**Human cerebral organoid proteome over 120 days of differentiation from stem cells (1 to 246 of 1234)**

Human pluripotent stem cells were grown into three-dimensional cerebral organoids, which self-organize into brain-like tissue containing neural progenitors and neurons. Organoids were collected at day 0 (the starting stem-cell stage) and at days 25, 43, 70 and 120 of differentiation. Proteins from each time point were labelled with isobaric tags and measured together, so each protein's level can be followed across the course of neural development.

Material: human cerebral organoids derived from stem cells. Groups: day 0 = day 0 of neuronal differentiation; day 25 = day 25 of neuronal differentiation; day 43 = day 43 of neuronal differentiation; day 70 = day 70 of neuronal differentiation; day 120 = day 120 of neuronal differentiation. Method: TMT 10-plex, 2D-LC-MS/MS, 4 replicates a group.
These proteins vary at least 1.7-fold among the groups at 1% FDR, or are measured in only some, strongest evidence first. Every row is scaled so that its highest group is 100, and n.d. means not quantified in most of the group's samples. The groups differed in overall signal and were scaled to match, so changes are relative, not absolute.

| Gene | Accession | Protein | day 0 | day 25 | day 43 | day 70 | day 120 |
| --- | --- | --- | --- | --- | --- | --- | --- |
| L1TD1 | Q5T7N2 | LINE-1 type transposase domain-containing protein 1 | 100 | 15 | 9 | 9 | 9 |
| BASP1 | P80723 | Brain acid soluble protein 1 | 10 | 23 | 52 | 100 | 92 |
| EPCAM | P16422 | Epithelial cell adhesion molecule | 100 | 18 | 9 | 10 | 10 |
| PODXL | O00592 | Podocalyxin | 100 | 20 | 10 | 10 | 10 |
| MARCKS | P29966 | Myristoylated alanine-rich C-kinase substrate | 12 | 32 | 64 | 100 | 85 |
| ENO2 | P09104 | Gamma-enolase | 20 | 26 | 44 | 88 | 100 |
| CRMP1 | Q14194 | Dihydropyrimidinase-related protein 1 | 21 | 27 | 51 | 99 | 100 |
| RBPMS2 | Q6ZRY4 | RNA-binding protein with multiple splicing 2 | 100 | 25 | 19 | 17 | 17 |
| DPPA4 | Q7L190 | Developmental pluripotency-associated protein 4 | 100 | 20 | 13 | 12 | 11 |
| TMSB10 | P63313 | Thymosin beta-10 | 18 | 25 | 55 | 100 | 79 |
| MARCKSL1 | P49006 | MARCKS-related protein | 18 | 39 | 67 | 100 | 69 |
| GAP43 | P17677 | Neuromodulin | 10 | 24 | 46 | 100 | 89 |
| VIM | P08670 | Vimentin | 19 | 40 | 71 | 84 | 100 |
| SMPDL3B | Q92485 | Acid sphingomyelinase-like phosphodiesterase 3b | 100 | 23 | 14 | 16 | 19 |
| AASS | Q9UDR5 | Alpha-aminoadipic semialdehyde synthase, mitochondrial | 100 | 27 | 18 | 17 | 17 |
| LIN28A | Q9H9Z2 | Protein lin-28 homolog A | 100 | 29 | 15 | 15 | 16 |
| SLC2A1 | P11166 | Solute carrier family 2, facilitated glucose transporter member 1 | 48 | 100 | 33 | 24 | 20 |
| CLU | P10909 | Clusterin | 18 | 23 | 23 | 45 | 100 |
| GDI1 | P31150 | Rab GDP dissociation inhibitor alpha | 27 | 32 | 56 | 99 | 100 |
| DCX | O43602 | Neuronal migration protein doublecortin | 19 | 31 | 55 | 100 | 80 |
| GPM6A | P51674 | Neuronal membrane glycoprotein M6-a | 23 | 30 | 49 | 90 | 100 |
| CYP2S1 | Q96SQ9 | Cytochrome P450 2S1 | 100 | 19 | 13 | 13 | 15 |
| TMEM35A | Q53FP2 | Novel acetylcholine receptor chaperone | 22 | 39 | 49 | 100 | 93 |
| TUBB3 | Q13509 | Tubulin beta-3 chain | 25 | 38 | 64 | 100 | 96 |
| KPNA2 | P52292 | Importin subunit alpha-1 | 100 | 37 | 30 | 24 | 23 |
| YWHAG | P61981 | 14-3-3 protein gamma | 29 | 36 | 58 | 99 | 100 |
| F11R | Q9Y624 | Junctional adhesion molecule A | 100 | 29 | 20 | 19 | 18 |
| APOE | P02649 | Apolipoprotein E | 100 | 27 | 15 | 18 | 23 |
| RUFY3 | Q7L099 | Protein RUFY3 | 24 | 35 | 57 | 100 | 93 |
| MAPT | P10636 | Microtubule-associated protein tau | 24 | 28 | 38 | 92 | 100 |
| IGF2BP3 | O00425 | Insulin-like growth factor 2 mRNA-binding protein 3 | 100 | 68 | 53 | 35 | 31 |
| KCTD12 | Q96CX2 | BTB/POZ domain-containing protein KCTD12 | 25 | 34 | 54 | 87 | 100 |
| SEPTIN3 | Q9UH03 | Neuronal-specific septin-3 | 26 | 38 | 55 | 90 | 100 |
| INA | Q16352 | Alpha-internexin | 21 | 41 | 69 | 100 | 96 |
| NOP16 | Q9Y3C1 | Nucleolar protein 16 | 100 | 52 | 30 | 23 | 20 |
| CRYAB | P02511 | Alpha-crystallin B chain | 14 | 15 | 16 | 33 | 100 |
| FABP7 | O15540 | Fatty acid-binding protein, brain | 24 | 37 | 38 | 69 | 100 |
| INS/INS-IGF2 | P01308 | Insulin | 53 | 25 | 33 | 59 | 100 |
| PEA15 | Q15121 | Astrocytic phosphoprotein PEA-15 | 28 | 36 | 49 | 89 | 100 |
| SLC2A3/SLC2A14 | P11169 | Solute carrier family 2, facilitated glucose transporter member 3 | 100 | 42 | 19 | 19 | 19 |
| STX12 | Q86Y82 | Syntaxin-12 | 27 | 39 | 58 | 93 | 100 |
| OCIAD2 | Q56VL3 | OCIA domain-containing protein 2 | 100 | 39 | 32 | 25 | 18 |
| HELLS | Q9NRZ9 | Lymphoid-specific helicase | 100 | 62 | 41 | 26 | 23 |
| UCHL1 | P09936 | Ubiquitin carboxyl-terminal hydrolase isozyme L1 | 31 | 27 | 38 | 77 | 100 |
| MCM3 | P25205 | DNA replication licensing factor MCM3 | 100 | 54 | 50 | 33 | 29 |
| HPCAL1/HPCA | P37235 | Hippocalcin-like protein 1 | 20 | 49 | 73 | 100 | 95 |
| SLC16A1 | P53985 | Monocarboxylate transporter 1 | 100 | 69 | 36 | 29 | 28 |
| NCAM1 | A0A087WWD4 | Neural cell adhesion molecule 1 | 25 | 42 | 69 | 100 | 97 |
| NTM | Q9P121 | Neurotrimin | 25 | 32 | 35 | 85 | 100 |
| DLGAP4 | Q9Y2H0 | Disks large-associated protein 4 | 28 | 48 | 67 | 100 | 86 |
| STMN1 | P16949 | Stathmin | 27 | 58 | 80 | 100 | 81 |
| TJP2 | Q9UDY2 | Tight junction protein 2 | 100 | 31 | 21 | 18 | 18 |
| EVL | Q9UI08 | Ena/VASP-like protein | 24 | 35 | 60 | 100 | 80 |
| TUBB2A | Q13885 | Tubulin beta-2A chain | 33 | 42 | 62 | 96 | 100 |
| CRISPLD1 | Q9H336 | Cysteine-rich secretory protein LCCL domain-containing 1 | 21 | 28 | 28 | 47 | 100 |
| KRT18 | P05783 | Keratin, type I cytoskeletal 18 | 100 | 35 | 21 | 18 | 15 |
| DPYSL3 | Q14195 | Dihydropyrimidinase-related protein 3 | 32 | 37 | 56 | 94 | 100 |
| CEBPZ | Q03701 | CCAAT/enhancer-binding protein zeta | 100 | 50 | 35 | 29 | 27 |
| RBPMS | Q93062 | RNA-binding protein with multiple splicing | 100 | 21 | 15 | 15 | 14 |
| PLK1 | P53350 | Serine/threonine-protein kinase PLK1 | 100 | 42 | 33 | 25 | 23 |
| NASP | P49321 | Nuclear autoantigenic sperm protein | 100 | 59 | 57 | 34 | 27 |
| TRIM71 | Q2Q1W2 | E3 ubiquitin-protein ligase TRIM71 | 100 | 39 | 23 | 23 | 23 |
| CNRIP1 | Q96F85 | CB1 cannabinoid receptor-interacting protein 1 | 25 | 31 | 42 | 70 | 100 |
| EEF1A2 | Q05639 | Elongation factor 1-alpha 2 | 30 | 33 | 50 | 88 | 100 |
| KRT8 | P05787 | Keratin, type II cytoskeletal 8 | 100 | 32 | 17 | 16 | 15 |
| MAP1LC3B/MAP1LC3B2 | Q9GZQ8 | Microtubule-associated protein 1 light chain 3 beta | 31 | 46 | 66 | 100 | 96 |
| TUBA1A/TUBA3D/TUBA3C/… | Q71U36 | Tubulin alpha-1A chain | 35 | 47 | 69 | 100 | 99 |
| FADS2 | O95864 | Acyl-CoA 6-desaturase | 100 | 45 | 46 | 33 | 29 |
| PRDX2 | P32119 | Peroxiredoxin-2 | 34 | 59 | 93 | 100 | 90 |
| DNMT3A | Q9Y6K1 | DNA (cytosine-5)-methyltransferase 3A | 100 | 61 | 42 | 35 | 33 |
| MTCL3 | Q5TF21 | Microtubule cross-linking factor 3 | 30 | 45 | 68 | 100 | 98 |
| CAMK2D | Q13557 | Calcium/calmodulin-dependent protein kinase type II subunit delta | 30 | 48 | 52 | 79 | 100 |
| YWHAQ | P27348 | 14-3-3 protein theta | 33 | 44 | 67 | 100 | 95 |
| DDX21 | Q9NR30 | Nucleolar RNA helicase 2 | 100 | 50 | 34 | 30 | 31 |
| AK1 | P00568 | Adenylate kinase isoenzyme 1 | 34 | 44 | 59 | 90 | 100 |
| GPX8 | Q8TED1 | Probable glutathione peroxidase 8 | 100 | 75 | 44 | 33 | 32 |
| CLTB | P09497 | Clathrin light chain B | 29 | 42 | 68 | 95 | 100 |
| PLP1 | P60201 | Myelin proteolipid protein | 29 | 44 | 45 | 87 | 100 |
| DPYSL5 | Q9BPU6 | Dihydropyrimidinase-related protein 5 | 33 | 51 | 71 | 96 | 100 |
| COX5A | P20674 | Cytochrome c oxidase subunit 5A, mitochondrial | 100 | 55 | 48 | 39 | 32 |
| YWHAE | P62258 | 14-3-3 protein epsilon | 34 | 50 | 72 | 100 | 96 |
| ACTL6B | O94805 | Actin-like protein 6B | 22 | 36 | 56 | 100 | 91 |
| LSAMP | Q13449 | Limbic system-associated membrane protein | 31 | 82 | 70 | 90 | 100 |
| TMSB15B/TMSB15A | P0CG35 | Thymosin beta-15B | 21 | 39 | 100 | 92 | 59 |
| FSCN1 | Q16658 | Fascin | 41 | 57 | 74 | 95 | 100 |
| NES | P48681 | Nestin | 33 | 53 | 84 | 98 | 100 |
| GPM6B | B7Z613 | Glycoprotein M6B | 34 | 44 | 64 | 92 | 100 |
| GYG1 | P46976 | Glycogenin-1 | 30 | 31 | 48 | 68 | 100 |
| DBI | P07108 | Acyl-CoA-binding protein | 31 | 33 | 44 | 58 | 100 |
| CRABP1 | P29762 | Cellular retinoic acid-binding protein 1 | 30 | 93 | 98 | 100 | 86 |
| MCM4 | P33991 | DNA replication licensing factor MCM4 | 100 | 70 | 60 | 37 | 32 |
| ARHGDIA | P52565 | Rho GDP-dissociation inhibitor 1 | 38 | 51 | 71 | 92 | 100 |
| SERPINH1 | P50454 | Serpin H1 | 100 | 72 | 48 | 36 | 35 |
| RIF1 | Q5UIP0 | Telomere-associated protein RIF1 | 100 | 53 | 39 | 32 | 31 |
| PARK7 | Q99497 | Parkinson disease protein 7 | 35 | 48 | 66 | 92 | 100 |
| KIF2C | Q99661 | Kinesin-like protein KIF2C | 100 | 47 | 41 | 34 | 33 |
| DCLK2 | Q8N568 | Serine/threonine-protein kinase DCLK2 | 33 | 46 | 59 | 95 | 100 |
| CRIP2 | P52943 | Cysteine-rich protein 2 | 28 | 46 | 77 | 100 | 87 |
| PI15 | O43692 | Peptidase inhibitor 15 | 29 | 29 | 27 | 37 | 100 |
| MDC1 | Q14676 | Mediator of DNA damage checkpoint protein 1 | 57 | 100 | 67 | 37 | 32 |
| STX1B | P61266 | Syntaxin-1B | 27 | 33 | 47 | 91 | 100 |
| MT-CO2 | P00403 | Cytochrome c oxidase subunit 2 | 100 | 67 | 50 | 43 | 38 |
| NRCAM | Q92823 | Neuronal cell adhesion molecule | 35 | 45 | 76 | 100 | 91 |
| SEPTIN11 | Q9NVA2 | Septin-11 | 37 | 52 | 69 | 89 | 100 |
| CDCA7L | Q96GN5 | Cell division cycle-associated 7-like protein | 100 | 42 | 30 | 20 | 19 |
| DDX55 | Q8NHQ9 | ATP-dependent RNA helicase DDX55 | 100 | 29 | 21 | 11 | 14 |
| TUBB4A | P04350 | Tubulin beta-4A chain | 32 | 39 | 48 | 85 | 100 |
| VCAN | P13611 | Versican core protein | 32 | 36 | 61 | 71 | 100 |
| DPYSL4 | O14531 | Dihydropyrimidinase-related protein 4 | 40 | 56 | 77 | 100 | 97 |
| SERPINB9 | P50453 | Serpin B9 | 100 | 33 | 26 | 24 | 24 |
| SLIT1 | O75093 | Slit homolog 1 protein | 35 | 34 | 47 | 69 | 100 |
| NEFM | P07197 | Neurofilament medium polypeptide | 29 | 53 | 66 | 78 | 100 |
| HLA-A | P04439 | HLA class I histocompatibility antigen, A alpha chain | 100 | 38 | 28 | 31 | 34 |
| NPM1 | P06748 | Nucleophosmin | 100 | 59 | 58 | 41 | 38 |
| DDAH2 | O95865 | Putative hydrolase DDAH2 | 36 | 58 | 78 | 100 | 99 |
| MRPS9 | P82933 | Small ribosomal subunit protein uS9m | 100 | 59 | 50 | 42 | 37 |
| CAND1 | Q86VP6 | Cullin-associated NEDD8-dissociated protein 1 | 42 | 58 | 76 | 100 | 100 |
| CAMK2B | Q13554 | Calcium/calmodulin-dependent protein kinase type II subunit beta | 33 | 36 | 40 | 74 | 100 |
| THSD7A | Q9UPZ6 | Thrombospondin type-1 domain-containing protein 7A | 18 | 60 | 100 | 100 | 81 |
| FHL1 | Q13642 | Four and a half LIM domains protein 1 | 36 | 53 | 56 | 72 | 100 |
| GSTA4 | O15217 | Glutathione S-transferase A4 | 34 | 50 | 76 | 100 | 82 |
| CMPK1 | P30085 | UMP-CMP kinase | 38 | 53 | 63 | 87 | 100 |
| HTRA1 | Q92743 | Serine protease HTRA1 | 30 | 37 | 50 | 73 | 100 |
| TMEM209 | Q96SK2 | Transmembrane protein 209 | 66 | 100 | 46 | 37 | 31 |
| DYNC1LI2 | O43237 | Cytoplasmic dynein 1 light intermediate chain 2 | 38 | 51 | 72 | 90 | 100 |
| COX5B | P10606 | Cytochrome c oxidase subunit 5B, mitochondrial | 100 | 62 | 53 | 46 | 39 |
| ADAMTS3 | O15072 | A disintegrin and metalloproteinase with thrombospondin motifs 3 | 28 | 32 | 67 | 82 | 100 |
| HEATR1 | Q9H583 | HEAT repeat-containing protein 1 | 100 | 64 | 48 | 43 | 42 |
| PGK1 | P00558 | Phosphoglycerate kinase 1 | 39 | 51 | 68 | 94 | 100 |
| MFGE8 | Q08431 | Lactadherin | 100 | 35 | 35 | 31 | 35 |
| SMARCC1 | Q92922 | SWI/SNF complex subunit SMARCC1 | 100 | 80 | 63 | 39 | 35 |
| PHYHIPL | Q96FC7 | Phytanoyl-CoA hydroxylase-interacting protein-like | 23 | 29 | 50 | 95 | 100 |
| BCAN | Q96GW7 | Brevican core protein | 32 | 33 | 34 | 54 | 100 |
| ZNF280C | Q8ND82 | Zinc finger protein 280C | 43 | 100 | 48 | 33 | 29 |
| PRKACB | P22694 | cAMP-dependent protein kinase catalytic subunit beta | 30 | 39 | 54 | 89 | 100 |
| NTF4 | P34130 | Neurotrophin-4 | 54 | 100 | 59 | 42 | 28 |
| NHERF1 | O14745 | Na(+)/H(+) exchange regulatory cofactor NHE-RF1 | 100 | 41 | 36 | 31 | 32 |
| SYT1 | P21579 | Synaptotagmin-1 | 40 | 38 | 51 | 85 | 100 |
| GALNT7 | Q86SF2 | N-acetylgalactosaminyltransferase 7 | 100 | 52 | 40 | 29 | 27 |
| TXNDC5 | Q8NBS9 | Thioredoxin domain-containing protein 5 | 100 | 68 | 55 | 44 | 40 |
| CNTN1 | Q12860 | Contactin-1 | 32 | 33 | 41 | 76 | 100 |
| GSTM3 | P21266 | Glutathione S-transferase Mu 3 | 35 | 55 | 61 | 83 | 100 |
| FANCI | Q9NVI1 | Fanconi anemia group I protein | 100 | 87 | 63 | 43 | 34 |
| RCL1 | Q9Y2P8 | RNA 3'-terminal phosphate cyclase-like protein | 100 | 63 | 38 | 32 | 30 |
| DNMT3B | Q9UBC3 | DNA (cytosine-5)-methyltransferase 3B | 100 | 33 | 24 | 23 | 24 |
| LAMC1 | P11047 | Laminin subunit gamma-1 | 100 | 61 | 41 | 33 | 36 |
| NDRG4 | Q9ULP0 | Protein NDRG4 | 32 | 34 | 53 | 87 | 100 |
| HMGA1 | P17096 | High mobility group protein HMG-I/HMG-Y | 100 | 65 | 27 | 24 | 25 |
| CKB | P12277 | Creatine kinase B-type | 36 | 49 | 77 | 88 | 100 |
| MRPS34 | P82930 | Small ribosomal subunit protein mS34 | 100 | 66 | 46 | 47 | 41 |
| PGM5 | Q15124 | Phosphoglucomutase-like protein 5 | 19 | 30 | 48 | 75 | 100 |
| NOVA2 | Q9UNW9 | RNA-binding protein Nova-2 | 35 | 67 | 87 | 100 | 87 |
| SCG2 | P13521 | Secretogranin-2 | 23 | 35 | 72 | 88 | 100 |
| JPT1 | Q9UK76 | Jupiter microtubule associated homolog 1 | 29 | 34 | 59 | 100 | 86 |
| SEH1L | Q96EE3 | Nucleoporin SEH1 | 100 | 71 | 57 | 41 | 39 |
| EPB41L1 | Q9H4G0 | Band 4.1-like protein 1 | 40 | 43 | 52 | 89 | 100 |
| H4C1 | P62805 | Histone H4 | 31 | 100 | 26 | 29 | 34 |
| NSF | P46459 | Vesicle-fusing ATPase | 43 | 52 | 63 | 88 | 100 |
| PAFAH1B1 | P43034 | Platelet-activating factor acetylhydrolase IB subunit beta | 44 | 50 | 72 | 97 | 100 |
| MRPL28 | Q13084 | Large ribosomal subunit protein bL28m | 100 | 82 | 57 | 42 | 35 |
| MDN1 | Q9NU22 | Midasin | 100 | 46 | 31 | 29 | 28 |
| SH3GL2 | Q99962 | Endophilin-A1 | 29 | 30 | 39 | 73 | 100 |
| GJA1 | P17302 | Gap junction alpha-1 protein | 100 | 28 | 19 | 16 | 18 |
| TPPP | O94811 | Tubulin polymerization-promoting protein | 28 | 30 | 42 | 74 | 100 |
| PUM3 | Q15397 | Pumilio homolog 3 | 100 | 67 | 39 | 33 | 33 |
| CDK1 | P06493 | Cyclin-dependent kinase 1 | 100 | 60 | 57 | 44 | 41 |
| PHPT1 | Q9NRX4 | 14 kDa phosphohistidine phosphatase | 36 | 59 | 73 | 91 | 100 |
| PFKM | P08237 | ATP-dependent 6-phosphofructokinase, muscle type | 45 | 51 | 65 | 89 | 100 |
| NOP2 | P46087 | 28S rRNA (cytosine(4447)-C(5))-methyltransferase | 100 | 62 | 41 | 34 | 34 |
| GFRA1 | P56159 | GDNF family receptor alpha-1 | 34 | 42 | 56 | 100 | 73 |
| DCLK1 | O15075 | Serine/threonine-protein kinase DCLK1 | 37 | 41 | 53 | 88 | 100 |
| RANBP2 | P49792 | E3 SUMO-protein ligase RanBP2 | 100 | 76 | 58 | 47 | 45 |
| SLIRP | Q9GZT3 | SRA stem-loop-interacting RNA-binding protein, mitochondrial | 100 | 59 | 47 | 42 | 39 |
| PPIF | P30405 | Peptidyl-prolyl cis-trans isomerase F, mitochondrial | 100 | 61 | 46 | 32 | 31 |
| COX6C | P09669 | Cytochrome c oxidase subunit 6C | 100 | 62 | 49 | 44 | 35 |
| H1-5 | P16401 | Histone H1.5 | 23 | 100 | 23 | 17 | 19 |
| SHROOM2 | Q13796 | Protein Shroom2 | 26 | 37 | 53 | 92 | 100 |
| TRAP1 | Q12931 | Heat shock protein 75 kDa, mitochondrial | 100 | 54 | 47 | 40 | 40 |
| PKM | P14618 | Pyruvate kinase PKM | 44 | 77 | 100 | 97 | 91 |
| CORO1C | Q9ULV4 | Coronin-1C | 44 | 57 | 82 | 100 | 84 |
| MRTO4 | Q9UKD2 | mRNA turnover protein 4 homolog | 100 | 71 | 60 | 43 | 39 |
| HNRNPC/HNRNPCL2 | P07910 | Heterogeneous nuclear ribonucleoproteins C1/C2 | 83 | 100 | 71 | 46 | 40 |
| CORO2B | Q9UQ03 | Coronin-2B | 41 | 46 | 59 | 83 | 100 |
| AASDHPPT | Q9NRN7 | L-aminoadipate-semialdehyde dehydrogenase-phosphopantetheinyl transferase | 44 | 62 | 82 | 97 | 100 |
| NOL11 | Q9H8H0 | Nucleolar protein 11 | 100 | 61 | 45 | 40 | 37 |
| RAB3C | Q96E17 | Ras-related protein Rab-3C | 33 | 41 | 59 | 100 | 88 |
| ATP1B1 | P05026 | Sodium/potassium-transporting ATPase subunit beta-1 | 41 | 55 | 70 | 95 | 100 |
| ALDOC | P09972 | Fructose-bisphosphate aldolase C | 41 | 46 | 73 | 90 | 100 |
| NME4 | O00746 | Nucleoside diphosphate kinase, mitochondrial | 100 | 61 | 49 | 36 | 31 |
| PCSK1N | Q9UHG2 | ProSAAS | 24 | 40 | 62 | 100 | 92 |
| OAT | P04181 | Ornithine aminotransferase, mitochondrial | 100 | 39 | 36 | 39 | 45 |
| MRPL39 | Q9NYK5 | Large ribosomal subunit protein mL39 | 100 | 68 | 58 | 45 | 42 |
| H1-2 | P16403 | Histone H1.2 | 22 | 100 | 22 | 14 | 16 |
| VPS26B | Q4G0F5 | Vacuolar protein sorting-associated protein 26B | 25 | 40 | 56 | 92 | 100 |
| APRT | P07741 | Adenine phosphoribosyltransferase | 100 | 46 | 40 | 41 | 43 |
| DHCR24 | Q15392 | Delta(24)-sterol reductase | 100 | 61 | 58 | 45 | 39 |
| TMSB4X | P62328 | Thymosin beta-4 | 33 | 32 | 77 | 100 | 84 |
| PTBP1 | P26599 | Polypyrimidine tract-binding protein 1 | 81 | 100 | 70 | 45 | 40 |
| STK26 | Q9P289 | Serine/threonine-protein kinase 26 | 100 | 41 | 36 | 36 | 35 |
| GNL3 | Q9BVP2 | Guanine nucleotide-binding protein-like 3 | 100 | 60 | 46 | 37 | 37 |
| NOB1 | Q9ULX3 | RNA-binding protein NOB1 | 100 | 49 | 46 | 37 | 36 |
| MCM5 | P33992 | DNA replication licensing factor MCM5 | 100 | 63 | 54 | 39 | 36 |
| TIPRL | O75663 | TIP41-like protein | 38 | 49 | 62 | 90 | 100 |
| MTPN | P58546 | Myotrophin | 31 | 45 | 64 | 93 | 100 |
| CNTN2 | Q02246 | Contactin-2 | 38 | 65 | 100 | 71 | 56 |
| GNAI2 | P04899 | Guanine nucleotide-binding protein G(i) subunit alpha-2 | 41 | 80 | 97 | 100 | 91 |
| BSG | P35613 | Basigin | 100 | 60 | 57 | 45 | 44 |
| NCAPH | Q15003 | Condensin complex subunit 2 | 100 | 72 | 69 | 41 | 34 |
| UGP2 | Q16851 | UTP--glucose-1-phosphate uridylyltransferase | 100 | 35 | 32 | 38 | 42 |
| TNC | P24821 | Tenascin | 29 | 37 | 41 | 55 | 100 |
| PCMT1 | P22061 | Protein-L-isoaspartate(D-aspartate) O-methyltransferase | 44 | 56 | 69 | 90 | 100 |
| NDUFA4 | O00483 | Cytochrome c oxidase subunit NDUFA4 | 100 | 72 | 56 | 51 | 42 |
| POGLUT2 | Q6UW63 | Protein O-glucosyltransferase 2 | 100 | 66 | 63 | 42 | 37 |
| SMC2 | O95347 | Structural maintenance of chromosomes protein 2 | 100 | 77 | 78 | 50 | 43 |
| SEPTIN5 | Q99719 | Septin-5 | 35 | 40 | 57 | 96 | 100 |
| PAFAH1B3 | Q15102 | Platelet-activating factor acetylhydrolase IB subunit alpha1 | 41 | 52 | 72 | 98 | 100 |
| MCM7 | P33993 | DNA replication licensing factor MCM7 | 100 | 65 | 57 | 44 | 41 |
| PLPPR3 | Q6T4P5 | Phospholipid phosphatase-related protein type 3 | 17 | 34 | 47 | 100 | 94 |
| EIF1AX/EIF1AY | P47813 | Eukaryotic translation initiation factor 1A, X-chromosomal | 100 | 45 | 56 | 45 | 44 |
| RRP1 | P56182 | Ribosomal RNA processing protein 1 homolog A | 100 | 64 | 38 | 31 | 29 |
| GRSF1 | Q12849 | G-rich sequence factor 1 | 100 | 53 | 48 | 44 | 41 |
| IMP4 | Q96G21 | U3 small nucleolar ribonucleoprotein protein IMP4 | 100 | 70 | 50 | 38 | 39 |
| ADGRG1 | Q9Y653 | Adhesion G-protein coupled receptor G1 | 34 | 65 | 92 | 100 | 87 |
| RRS1 | Q15050 | Ribosome biogenesis regulatory protein homolog | 100 | 67 | 43 | 38 | 41 |
| HSPA9 | P38646 | Stress-70 protein, mitochondrial | 100 | 56 | 45 | 44 | 47 |
| PARN | A0A494C156 | Poly(A)-specific ribonuclease PARN | 100 | 60 | 48 | 40 | 42 |
| MYBBP1A | Q9BQG0 | Myb-binding protein 1A | 100 | 61 | 43 | 43 | 46 |
| WDR43 | Q15061 | WD repeat-containing protein 43 | 100 | 57 | 42 | 35 | 34 |
| MYO5A | Q9Y4I1 | Unconventional myosin-Va | 43 | 46 | 62 | 95 | 100 |
| SV2A | Q7L0J3 | Synaptic vesicle glycoprotein 2A | 47 | 44 | 55 | 93 | 100 |
| UTP4 | Q969X6 | U3 small nucleolar RNA-associated protein 4 homolog | 100 | 61 | 44 | 38 | 35 |
| SLC1A5 | Q15758 | Neutral amino acid transporter B(0) | 100 | 54 | 41 | 34 | 34 |
| PICALM | Q13492 | Phosphatidylinositol-binding clathrin assembly protein | 41 | 40 | 55 | 94 | 100 |
| STXBP1 | P61764 | Syntaxin-binding protein 1 | 40 | 46 | 56 | 91 | 100 |
| DDX5 | P17844 | Probable ATP-dependent RNA helicase DDX5 | 100 | 90 | 72 | 53 | 46 |
| PDCD11 | Q14690 | Protein RRP5 homolog | 100 | 82 | 62 | 50 | 45 |
| MAPRE3 | Q9UPY8 | Microtubule-associated protein RP/EB family member 3 | 40 | 40 | 61 | 96 | 100 |
| NOC4L | Q9BVI4 | Nucleolar complex protein 4 homolog | 100 | 62 | 39 | 34 | 34 |
| GNAQ | P50148 | Guanine nucleotide-binding protein G(q) subunit alpha | 41 | 54 | 65 | 93 | 100 |
| PPP3R1 | P63098 | Calcineurin subunit B type 1 | 43 | 43 | 67 | 96 | 100 |
| PSAP | P07602 | Prosaposin | 35 | 46 | 48 | 72 | 100 |
| GNB1 | P62873 | Guanine nucleotide-binding protein G(I)/G(S)/G(T) subunit beta-1 | 41 | 66 | 83 | 100 | 97 |
| PRAF2 | O60831 | PRA1 family protein 2 | 41 | 100 | 91 | 99 | 93 |
| SMARCA1 | P28370 | SWI/SNF-related matrix-associated actin-dependent regulator of chromatin subfamily A member 1 | 71 | 100 | 61 | 47 | 39 |
| COX4I1 | P13073 | Cytochrome c oxidase subunit 4 isoform 1, mitochondrial | 100 | 62 | 53 | 44 | 39 |
| PFN2 | G5E9Q6 | Profilin | 44 | 54 | 66 | 77 | 100 |

Pluripotency-associated proteins such as L1TD1, DPPA4, LIN28A, EPCAM and PODXL are highest at day 0 and drop several-fold by day 25, marking the exit from the stem-cell state. Proteins of young and maturing neurons, including doublecortin, GAP43, tubulin beta-3, BASP1 and tau, climb steadily to peak around day 70 to 120, alongside the astroglial-associated clusterin, which peaks at day 120. Isobaric tagging tends to compress large ratios, so true changes are probably bigger than they appear. The four replicates per time point are two biological replicates, each measured twice, so they are not four independent samples.